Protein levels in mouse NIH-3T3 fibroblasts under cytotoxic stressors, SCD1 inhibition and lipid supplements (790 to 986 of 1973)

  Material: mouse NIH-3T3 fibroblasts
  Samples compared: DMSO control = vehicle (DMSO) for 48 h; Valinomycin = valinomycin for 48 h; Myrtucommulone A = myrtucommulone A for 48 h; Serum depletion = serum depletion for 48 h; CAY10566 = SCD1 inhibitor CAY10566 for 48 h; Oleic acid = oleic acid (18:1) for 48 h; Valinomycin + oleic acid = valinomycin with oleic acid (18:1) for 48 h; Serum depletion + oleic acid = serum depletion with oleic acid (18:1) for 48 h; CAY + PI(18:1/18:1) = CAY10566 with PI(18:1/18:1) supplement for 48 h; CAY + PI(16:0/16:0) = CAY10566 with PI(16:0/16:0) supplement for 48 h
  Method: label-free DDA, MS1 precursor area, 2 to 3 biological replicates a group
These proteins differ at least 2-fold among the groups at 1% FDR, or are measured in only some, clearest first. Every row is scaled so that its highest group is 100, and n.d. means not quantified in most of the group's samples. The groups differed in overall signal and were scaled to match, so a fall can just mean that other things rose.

Symbol,Protein id,Description,DMSO control,Valinomycin,Myrtucommulone A,Serum depletion,CAY10566,Oleic acid,Valinomycin + oleic acid,Serum depletion + oleic acid,CAY + PI(18:1/18:1),CAY + PI(16:0/16:0)
Sod1,P08228,Superoxide dismutase [Cu-Zn],74,81,100,57,71,n.d.,58,n.d.,18,32
Esyt2,Q3TZZ7,Extended synaptotagmin-2,43,62,100,54,25,56,40,69,79,28
Cops6,O88545,COP9 signalosome complex subunit 6,n.d.,39,100,n.d.,n.d.,n.d.,67,30,11,n.d.
Tmed5,Q9CXE7,Transmembrane emp24 domain-containing protein 5,71,69,n.d.,77,100,13,58,n.d.,18,69
Ebna1bp2,Q9D903,Probable rRNA-processing protein EBP2,57,54,54,46,100,43,26,27,49,56
Wbp11,Q923D5,WW domain-binding protein 11,57,54,26,69,57,100,63,32,55,44
Csrp2,P97314,Cysteine and glycine-rich protein 2,56,67,30,42,89,100,84,36,75,66
Uggt1,Q6P5E4,UDP-glucose:glycoprotein glucosyltransferase 1,82,34,74,78,35,51,71,100,87,59
Suclg1,Q9WUM5,"Succinate--CoA ligase [ADP/GDP-forming] subunit alpha, mitochondrial",71,52,42,88,61,83,39,100,89,77
Rpf2,Q9JJ80,Ribosome production factor 2 homolog,64,100,27,51,n.d.,65,n.d.,26,15,57
Nap1l1,P28656,Nucleosome assembly protein 1-like 1,76,72,32,50,83,77,78,56,78,100
Lrrfip2,Q91WK0,Leucine-rich repeat flightless-interacting protein 2,56,9,n.d.,n.d.,100,30,n.d.,n.d.,n.d.,n.d.
Pfdn5,Q9WU28,Prefoldin subunit 5,37,63,64,70,100,20,28,29,50,62
Itga6,Q61739,Integrin alpha-6,91,23,n.d.,35,29,100,33,51,61,42
Nsf,P46460,Vesicle-fusing ATPase,48,73,100,48,40,59,84,61,49,37
Hsd17b4,P51660,Peroxisomal multifunctional enzyme type 2,34,39,29,100,70,46,28,78,44,46
Tmed10,Q9D1D4,Transmembrane emp24 domain-containing protein 10,58,71,24,85,78,77,49,100,90,63
Snu13,Q9D0T1,NHP2-like protein 1,34,58,64,41,56,37,100,29,46,37
Washc2,Q6PGL7,WASH complex subunit 2,19,40,n.d.,100,n.d.,n.d.,22,82,n.d.,23
Tns3,Q5SSZ5,Tensin-3,n.d.,31,n.d.,79,25,31,53,100,59,26
Pgrmc2,Q80UU9,Membrane-associated progesterone receptor component 2,60,50,100,69,39,78,50,71,45,30
Ywhag,P61982,14-3-3 protein gamma,39,54,100,38,47,44,72,46,49,48
Dnajc9,Q91WN1,DnaJ homolog subfamily C member 9,57,91,90,7,33,71,19,66,100,63
Mydgf,Q9CPT4,Myeloid-derived growth factor,37,51,31,54,38,53,100,84,27,31
Pmvk,Q9D1G2,Phosphomevalonate kinase,16,n.d.,n.d.,34,73,n.d.,n.d.,n.d.,100,28
Utp14a,Q640M1,U3 small nucleolar RNA-associated protein 14 homolog A,25,81,36,35,82,35,59,33,91,100
Sec63,Q8VHE0,Translocation protein SEC63 homolog,100,27,35,53,55,66,37,13,45,42
Nup93,Q8BJ71,Nuclear pore complex protein Nup93,25,54,71,14,47,27,100,13,40,22
Rcn1,Q05186,Reticulocalbin-1,70,26,54,75,43,74,41,100,57,41
Ergic1,Q9DC16,Endoplasmic reticulum-Golgi intermediate compartment protein 1,74,43,67,100,21,61,54,81,58,45
Adam10,O35598,Disintegrin and metalloproteinase domain-containing protein 10,47,21,35,67,n.d.,100,19,77,25,70
Prp4k,Q61136,Serine/threonine-protein kinase PRP4 homolog,n.d.,n.d.,100,45,44,n.d.,n.d.,9,n.d.,n.d.
Tbcc,Q8VCN9,Tubulin-specific chaperone C,83,44,27,85,39,76,18,100,44,56
Triobp,Q99KW3,TRIO and F-actin-binding protein,63,58,45,100,32,87,65,98,52,65
Snrnp200,Q6P4T2,U5 small nuclear ribonucleoprotein 200 kDa helicase,73,29,45,63,49,58,n.d.,36,100,57
Ugdh,O70475,UDP-glucose 6-dehydrogenase,91,36,46,55,80,72,46,55,100,80
Acin1,Q9JIX8,Apoptotic chromatin condensation inducer in the nucleus,70,46,28,65,100,48,41,73,71,80
Gstm5,P48774,Glutathione S-transferase Mu 5,82,24,28,100,37,n.d.,40,88,34,67
Dbi,P31786,Acyl-CoA-binding protein,70,28,100,84,63,78,27,95,60,30
Iqsec1,Q8R0S2,IQ motif and SEC7 domain-containing protein 1,30,n.d.,79,26,n.d.,95,n.d.,100,36,29
Srsf9,Q9D0B0,Serine/arginine-rich splicing factor 9,71,100,48,43,36,54,91,47,21,32
Psmb6,Q60692,Proteasome subunit beta type-6,54,100,32,71,56,89,73,75,91,96
Eno3,P21550,Beta-enolase,79,36,41,50,42,80,46,64,100,79
Aldh7a1,Q9DBF1,Alpha-aminoadipic semialdehyde dehydrogenase,93,97,72,81,81,74,n.d.,100,64,15
Scaf8,Q6DID3,SR-related and CTD-associated factor 8,76,31,n.d.,65,48,100,n.d.,22,41,34
Uba3,Q8C878,NEDD8-activating enzyme E1 catalytic subunit,88,66,35,72,25,n.d.,50,100,60,82
Mtch2,Q791V5,Mitochondrial carrier homolog 2,36,26,75,100,54,23,49,45,39,90
Ap2b1,Q9DBG3,AP-2 complex subunit beta,18,21,20,41,24,42,n.d.,100,22,39
Slc7a5,Q9Z127,Large neutral amino acids transporter small subunit 1,37,82,57,28,68,34,100,33,55,51
Eny2,Q9JIX0,Transcription and mRNA export factor ENY2,55,100,57,27,71,41,47,47,70,50
Ddost,O54734,Dolichyl-diphosphooligosaccharide--protein glycosyltransferase 48 kDa subunit,77,33,40,100,26,85,31,93,91,73
Septin5,Q9Z2Q6,Septin-5,100,n.d.,22,85,27,21,n.d.,n.d.,90,61
Mlec,Q6ZQI3,Malectin,68,92,56,93,27,72,56,100,86,26
Rrp8,Q9DB85,Ribosomal RNA-processing protein 8,87,100,33,40,91,27,58,49,36,26
Tra2a,Q6PFR5,Transformer-2 protein homolog alpha,48,69,100,56,94,36,78,60,31,43
Pole3,Q9JKP7,DNA polymerase epsilon subunit 3,49,66,n.d.,100,n.d.,63,n.d.,21,47,42
Ppp1r9b,Q6R891,Neurabin-2,n.d.,22,n.d.,100,n.d.,25,11,30,n.d.,n.d.
Timm50,Q9D880,Mitochondrial import inner membrane translocase subunit TIM50,100,44,n.d.,86,78,82,24,78,66,82
Mtpn,P62774,Myotrophin,41,60,100,70,54,63,85,83,89,15
Usp19,Q3UJD6,Ubiquitin carboxyl-terminal hydrolase 19,41,100,28,88,86,n.d.,56,13,51,13
Hsph1,Q61699,Heat shock protein 105 kDa,62,47,59,88,81,56,43,100,72,64
Nub1,P54729,NEDD8 ultimate buster 1,27,12,20,100,n.d.,13,16,40,29,13
Xrcc5,P27641,X-ray repair cross-complementing protein 5,72,32,n.d.,45,59,30,25,100,67,38
Uhrf1,Q8VDF2,E3 ubiquitin-protein ligase UHRF1,93,n.d.,10,12,55,n.d.,n.d.,n.d.,100,n.d.
Acss2,Q9QXG4,"Acetyl-coenzyme A synthetase, cytoplasmic",25,n.d.,n.d.,58,n.d.,n.d.,n.d.,13,100,15
Pbdc1,Q9D0B6,Protein PBDC1,45,47,32,43,28,n.d.,100,45,21,51
Sub1,P11031,Activated RNA polymerase II transcriptional coactivator p15,29,69,100,45,37,45,29,43,40,35
Aldh16a1,Q571I9,Aldehyde dehydrogenase family 16 member A1,72,56,88,59,66,97,68,100,34,61
Tfe3,Q64092,Transcription factor E3,63,72,100,49,22,n.d.,n.d.,n.d.,n.d.,22
Lims1,Q99JW4,LIM and senescent cell antigen-like-containing domain protein 1,17,n.d.,n.d.,98,n.d.,14,52,29,100,n.d.
Bag2,Q91YN9,BAG family molecular chaperone regulator 2,32,46,60,67,36,n.d.,100,20,32,24
Golt1b,Q9CR60,Vesicle transport protein GOT1B,58,69,78,76,46,85,100,25,n.d.,49
Cdc42se1,Q8BHL7,CDC42 small effector protein 1,n.d.,51,n.d.,n.d.,51,56,100,31,14,n.d.
Sh3pxd2a,O89032,SH3 and PX domain-containing protein 2A,24,100,28,29,n.d.,41,78,n.d.,n.d.,28
Mrpl1,Q99N96,Large ribosomal subunit protein uL1m,21,n.d.,n.d.,46,100,17,n.d.,n.d.,n.d.,69
Zyx,Q62523,Zyxin,21,88,55,34,47,38,100,38,37,58
Txndc12,Q9CQU0,Thioredoxin domain-containing protein 12,57,44,100,58,24,24,44,81,33,42
Med19,Q8C1S0,Mediator of RNA polymerase II transcription subunit 19,100,43,61,43,n.d.,n.d.,52,19,78,50
Tubb4b,P68372,Tubulin beta-4B chain,89,42,47,55,70,100,43,71,69,22
Sptan1,P16546,"Spectrin alpha chain, non-erythrocytic 1",92,45,43,97,69,96,50,100,69,65
Hip1r,Q9JKY5,Huntingtin-interacting protein 1-related protein,48,61,n.d.,25,89,48,n.d.,42,100,36
Rock2,P70336,Rho-associated protein kinase 2,67,45,24,100,69,78,59,83,75,54
Cpox,P36552,"Oxygen-dependent coproporphyrinogen-III oxidase, mitochondrial",38,20,n.d.,16,37,n.d.,n.d.,n.d.,15,100
Ddi2,A2ADY9,Protein DDI1 homolog 2,39,100,n.d.,22,30,n.d.,n.d.,19,55,28
Numa1,E9Q7G0,Nuclear mitotic apparatus protein 1,79,53,35,100,59,75,43,89,62,52
Tjp1,P39447,Tight junction protein 1,65,43,38,100,33,73,21,55,53,56
Atp1a1,Q8VDN2,Sodium/potassium-transporting ATPase subunit alpha-1,63,53,79,100,46,91,56,87,41,37
Rps6ka3,P18654,Ribosomal protein S6 kinase alpha-3,64,35,72,74,64,47,27,100,22,88
Ankfy1,Q810B6,Rabankyrin-5,46,n.d.,n.d.,90,n.d.,24,n.d.,57,55,100
Nfic,P70255,Nuclear factor 1 C-type,98,22,n.d.,68,27,100,29,77,71,63
Gsto1,O09131,Glutathione S-transferase omega-1,40,75,100,45,80,38,75,53,72,76
Tkfc,Q8VC30,Triokinase/FMN cyclase,91,45,63,82,81,47,26,100,28,73
Dnajc24,Q91ZF0,DnaJ homolog subfamily C member 24,18,21,n.d.,19,n.d.,n.d.,n.d.,22,100,n.d.
Prkra,Q9WTX2,Interferon-inducible double-stranded RNA-dependent protein kinase activator A,100,n.d.,n.d.,20,35,22,23,36,42,42
Dync1li1,Q8R1Q8,Cytoplasmic dynein 1 light intermediate chain 1,27,73,100,76,42,40,79,89,74,54
Arhgef18,Q6P9R4,Rho guanine nucleotide exchange factor 18,31,72,100,65,68,87,94,39,34,27
Shoc2,O88520,Leucine-rich repeat protein SHOC-2,15,n.d.,55,40,100,n.d.,n.d.,n.d.,46,84
H3c2,P84228,Histone H3.2,100,7,45,58,n.d.,n.d.,n.d.,7,31,n.d.
Luzp1,Q8R4U7,Leucine zipper protein 1,65,66,23,84,29,100,30,96,62,56
Prpf6,Q91YR7,Pre-mRNA-processing factor 6,100,44,61,34,28,18,26,94,88,69
Usp9x,P70398,Ubiquitin carboxyl-terminal hydrolase 9X,83,27,31,51,100,86,38,45,30,74
Gns,Q8BFR4,N-acetylglucosamine-6-sulfatase,34,82,100,80,95,89,57,31,75,26
Cdkn1b,P46414,Cyclin-dependent kinase inhibitor 1B,20,n.d.,18,75,n.d.,100,n.d.,n.d.,n.d.,n.d.
Ppan,Q91YU8,Suppressor of SWI4 1 homolog,n.d.,60,42,25,100,35,40,43,73,39
Psmd9,Q9CR00,26S proteasome non-ATPase regulatory subunit 9,73,40,39,33,81,87,100,39,50,52
Sf3a1,Q8K4Z5,Splicing factor 3A subunit 1,71,53,29,79,85,100,54,57,72,76
Rps29,P62274,Small ribosomal subunit protein uS14,54,88,95,51,60,51,100,34,45,67
Lrrc47,Q505F5,Leucine-rich repeat-containing protein 47,91,36,21,63,47,n.d.,n.d.,100,58,51
Eif3f,Q9DCH4,Eukaryotic translation initiation factor 3 subunit F,35,70,79,39,100,50,54,33,63,68
Unc119b,Q8C4B4,Protein unc-119 homolog B,46,28,n.d.,70,100,87,32,70,81,80
Rnmt,Q9D0L8,mRNA cap guanine-N(7) methyltransferase,46,27,94,39,30,29,36,29,100,53
Nmral1,Q8K2T1,NmrA-like family domain-containing protein 1,100,n.d.,34,62,84,96,n.d.,32,85,68
Jpt1,P97825,Jupiter microtubule associated homolog 1,52,43,24,39,61,100,57,39,37,45
Nme1,P15532,Nucleoside diphosphate kinase A,13,51,100,10,44,22,98,12,20,44
Hsd17b8,P50171,(3R)-3-hydroxyacyl-CoA dehydrogenase,17,n.d.,33,53,17,63,n.d.,100,32,42
Nampt,Q99KQ4,Nicotinamide phosphoribosyltransferase,54,35,86,65,63,35,72,64,74,100
Cnpy4,Q8BQ47,Protein canopy homolog 4,52,57,31,59,28,100,56,93,30,22
Ddr2,Q62371,Discoidin domain-containing receptor 2,33,n.d.,86,18,43,41,36,100,36,43
Ptpn14,Q62130,Tyrosine-protein phosphatase non-receptor type 14,n.d.,n.d.,n.d.,n.d.,100,n.d.,n.d.,7,84,n.d.
H2-D1,P01899,"H-2 class I histocompatibility antigen, D-B alpha chain",26,21,100,30,36,n.d.,n.d.,40,n.d.,37
Zwint,Q9CQU5,Outer kinetochore KNL1 complex subunit ZWINT,n.d.,n.d.,76,28,100,14,16,n.d.,92,n.d.
Myo1d,Q5SYD0,Unconventional myosin-Id,47,23,n.d.,100,77,n.d.,n.d.,87,84,73
Copa,Q8CIE6,Coatomer subunit alpha,73,53,100,93,41,63,44,100,61,73
Nop14,Q8R3N1,Nucleolar protein 14,n.d.,68,n.d.,12,51,56,100,n.d.,n.d.,n.d.
Prpf3,Q922U1,U4/U6 small nuclear ribonucleoprotein Prp3,48,69,100,36,72,51,69,36,57,69
Ythdf1,P59326,YTH domain-containing family protein 1,65,31,27,55,33,100,34,44,31,28
Os9,Q8K2C7,Protein OS-9,57,80,69,100,27,28,30,43,26,36
Golga3,P55937,Golgin subfamily A member 3,n.d.,100,n.d.,27,97,n.d.,84,73,64,62
Morf4l1,P60762,Mortality factor 4-like protein 1,n.d.,71,100,90,69,n.d.,n.d.,18,76,65
Clasp2,Q8BRT1,CLIP-associating protein 2,47,34,27,54,80,52,n.d.,77,100,35
Rptor,Q8K4Q0,Regulatory-associated protein of mTOR,14,22,100,36,59,99,n.d.,51,41,15
Myo6,Q64331,Unconventional myosin-VI,19,n.d.,68,46,87,n.d.,43,100,16,49
Man1a2,P39098,"Mannosyl-oligosaccharide 1,2-alpha-mannosidase IB",75,n.d.,n.d.,100,n.d.,35,49,63,21,n.d.
Mtco2,P00405,Cytochrome c oxidase subunit 2,43,32,20,93,48,36,n.d.,100,89,83
Sbds,P70122,Ribosome maturation protein SBDS,29,45,100,81,85,n.d.,52,28,31,83
Capza1,P47753,F-actin-capping protein subunit alpha-1,89,43,80,46,51,94,93,100,46,84
Zc3h15,Q3TIV5,Zinc finger CCCH domain-containing protein 15,50,70,58,100,21,18,61,69,44,58
Pura,P42669,Transcriptional activator protein Pur-alpha,54,84,56,31,100,77,93,32,34,37
Asns,Q61024,Asparagine synthetase [glutamine-hydrolyzing],69,79,100,51,99,35,68,39,81,87
Slc7a1,Q09143,High affinity cationic amino acid transporter 1,n.d.,n.d.,100,19,36,n.d.,n.d.,n.d.,31,n.d.
Srgap2,Q91Z67,SLIT-ROBO Rho GTPase-activating protein 2,44,29,20,100,n.d.,48,69,21,n.d.,45
Trir,Q9D735,Telomerase RNA component interacting RNase,54,100,70,10,n.d.,11,30,10,10,57
Tbc1d15,Q9CXF4,TBC1 domain family member 15,64,25,62,83,67,n.d.,23,41,46,100
Snrpf,P62307,Small nuclear ribonucleoprotein F,41,87,84,44,60,33,100,52,42,46
Thoc1,Q8R3N6,THO complex subunit 1,26,27,100,17,35,33,35,23,24,45
Ubl4a,P21126,Ubiquitin-like protein 4A,84,48,n.d.,39,100,67,24,92,60,53
Lrrfip1,Q3UZ39,Leucine-rich repeat flightless-interacting protein 1,45,74,100,49,75,32,96,43,55,75
Pla2g4a,P47713,Cytosolic phospholipase A2,34,57,93,51,100,32,59,49,49,57
Emc1,Q8C7X2,ER membrane protein complex subunit 1,64,100,52,81,n.d.,61,40,69,26,24
Gars1,Q9CZD3,Glycine--tRNA ligase,48,69,100,44,70,40,56,39,76,77
Pepd,Q11136,Xaa-Pro dipeptidase,70,26,30,88,n.d.,n.d.,15,100,49,46
Ndufs1,Q91VD9,"NADH-ubiquinone oxidoreductase 75 kDa subunit, mitochondrial",66,n.d.,n.d.,100,27,57,28,22,35,28
Dync1li2,Q6PDL0,Cytoplasmic dynein 1 light intermediate chain 2,100,54,53,42,35,36,71,95,81,54
Wbp2,P97765,WW domain-binding protein 2,100,32,70,55,26,87,93,14,n.d.,29
Psmd5,Q8BJY1,26S proteasome non-ATPase regulatory subunit 5,51,77,78,100,38,65,45,95,67,71
Arpin,Q9D0A3,Arpin,71,31,38,75,29,100,34,78,22,27
Mmut,P16332,"Methylmalonyl-CoA mutase, mitochondrial",65,n.d.,32,100,23,43,n.d.,96,43,77
Pdlim1,O70400,PDZ and LIM domain protein 1,38,84,90,45,89,69,100,33,65,85
Thbs1,P35441,Thrombospondin-1,36,n.d.,17,38,n.d.,n.d.,100,43,n.d.,50
Nipsnap1,O55125,Protein NipSnap homolog 1,68,n.d.,n.d.,28,n.d.,n.d.,n.d.,100,23,n.d.
Hypk,Q9CR41,Huntingtin-interacting protein K,29,42,90,56,n.d.,12,100,47,20,64
Htatsf1,Q8BGC0,17S U2 SnRNP complex component HTATSF1,36,n.d.,n.d.,25,54,100,28,n.d.,94,78
Nubp1,Q9R060,Cytosolic Fe-S cluster assembly factor NUBP1,19,100,n.d.,70,45,n.d.,86,n.d.,93,n.d.
Cuta,Q9CQ89,Protein CutA,30,63,78,43,n.d.,40,100,45,40,36
Vps26a,P40336,Vacuolar protein sorting-associated protein 26A,58,n.d.,n.d.,100,25,52,22,30,34,28
Larp1,Q6ZQ58,La-related protein 1,61,100,84,67,99,41,98,59,80,72
Spag9,Q58A65,C-Jun-amino-terminal kinase-interacting protein 4,68,98,100,92,57,49,53,78,49,31
Tars3,Q8BLY2,"Threonine--tRNA ligase 2, cytoplasmic",n.d.,100,n.d.,n.d.,n.d.,n.d.,97,19,n.d.,n.d.
Nolc1,E9Q5C9,Nucleolar and coiled-body phosphoprotein 1,74,70,78,59,100,66,76,31,77,92
Erc1,Q99MI1,ELKS/Rab6-interacting/CAST family member 1,n.d.,82,19,41,33,58,n.d.,59,100,75
Ppp1r7,Q3UM45,Protein phosphatase 1 regulatory subunit 7,99,85,98,69,78,100,48,90,49,33
Npepps,Q11011,Puromycin-sensitive aminopeptidase,100,43,42,80,61,55,30,84,97,75
Ipo4,Q8VI75,Importin-4,56,47,n.d.,100,n.d.,n.d.,29,26,93,72
Chmp1a,Q921W0,Charged multivesicular body protein 1a,39,98,55,57,22,23,100,51,17,18
Casp3,P70677,Caspase-3,52,38,53,100,54,52,27,81,63,47
Lamtor3,O88653,Ragulator complex protein LAMTOR3,49,65,38,84,75,92,67,100,56,45
Tmtc3,Q8BRH0,Protein O-mannosyl-transferase TMTC3,69,76,100,93,40,65,30,28,45,46
Eci1,P42125,"Enoyl-CoA delta isomerase 1, mitochondrial",57,46,36,67,54,100,38,99,68,55
Cc2d1b,Q8BRN9,Coiled-coil and C2 domain-containing protein 1B,49,26,35,82,34,n.d.,n.d.,100,64,78
Rpl35,Q6ZWV7,Large ribosomal subunit protein uL29,100,81,47,87,33,22,98,41,38,60
Tufm,Q8BFR5,"Elongation factor Tu, mitochondrial",76,40,52,95,84,95,42,100,100,78
Pmm1,O35621,Phosphomannomutase 1,13,100,95,27,63,n.d.,n.d.,n.d.,52,59
Golga5,Q9QYE6,Golgin subfamily A member 5,n.d.,n.d.,100,32,n.d.,25,n.d.,16,n.d.,n.d.
Capn1,O35350,Calpain-1 catalytic subunit,49,71,80,84,43,60,88,100,23,46
Sec16a,E9QAT4,Protein transport protein Sec16A,59,n.d.,100,16,n.d.,n.d.,n.d.,n.d.,66,n.d.
Prmt1,Q9JIF0,Protein arginine N-methyltransferase 1,63,35,23,99,100,30,26,56,80,55
Xrn2,Q9DBR1,5'-3' exoribonuclease 2,100,28,50,40,71,15,22,56,87,87
Plpbp,Q9Z2Y8,Pyridoxal phosphate homeostasis protein,54,100,32,62,86,54,87,89,76,60
Cnot3,Q8K0V4,CCR4-NOT transcription complex subunit 3,53,84,94,26,38,34,100,45,55,62
Cpe,Q00493,Carboxypeptidase E,n.d.,n.d.,54,15,100,25,n.d.,22,28,89
Nsa2,Q9CR47,Ribosome biogenesis protein NSA2 homolog,42,n.d.,n.d.,n.d.,100,n.d.,n.d.,n.d.,22,24
Trnt1,Q8K1J6,"CCA tRNA nucleotidyltransferase 1, mitochondrial",20,n.d.,33,100,29,n.d.,n.d.,34,26,23
Hnrnph1,O35737,Heterogeneous nuclear ribonucleoprotein H,75,87,34,100,41,61,77,67,34,54
Afg3l1,Q920A7,Mitochondrial inner membrane m-AAA protease component AFG3L1,100,42,64,53,n.d.,n.d.,n.d.,n.d.,14,87
Prpf4,Q9DAW6,U4/U6 small nuclear ribonucleoprotein Prp4,89,n.d.,n.d.,63,100,65,45,66,20,75
Ctnnb1,Q02248,Catenin beta-1,52,n.d.,24,43,44,100,n.d.,76,40,n.d.
Otub1,Q7TQI3,Ubiquitin thioesterase OTUB1,42,78,31,73,n.d.,50,100,71,52,39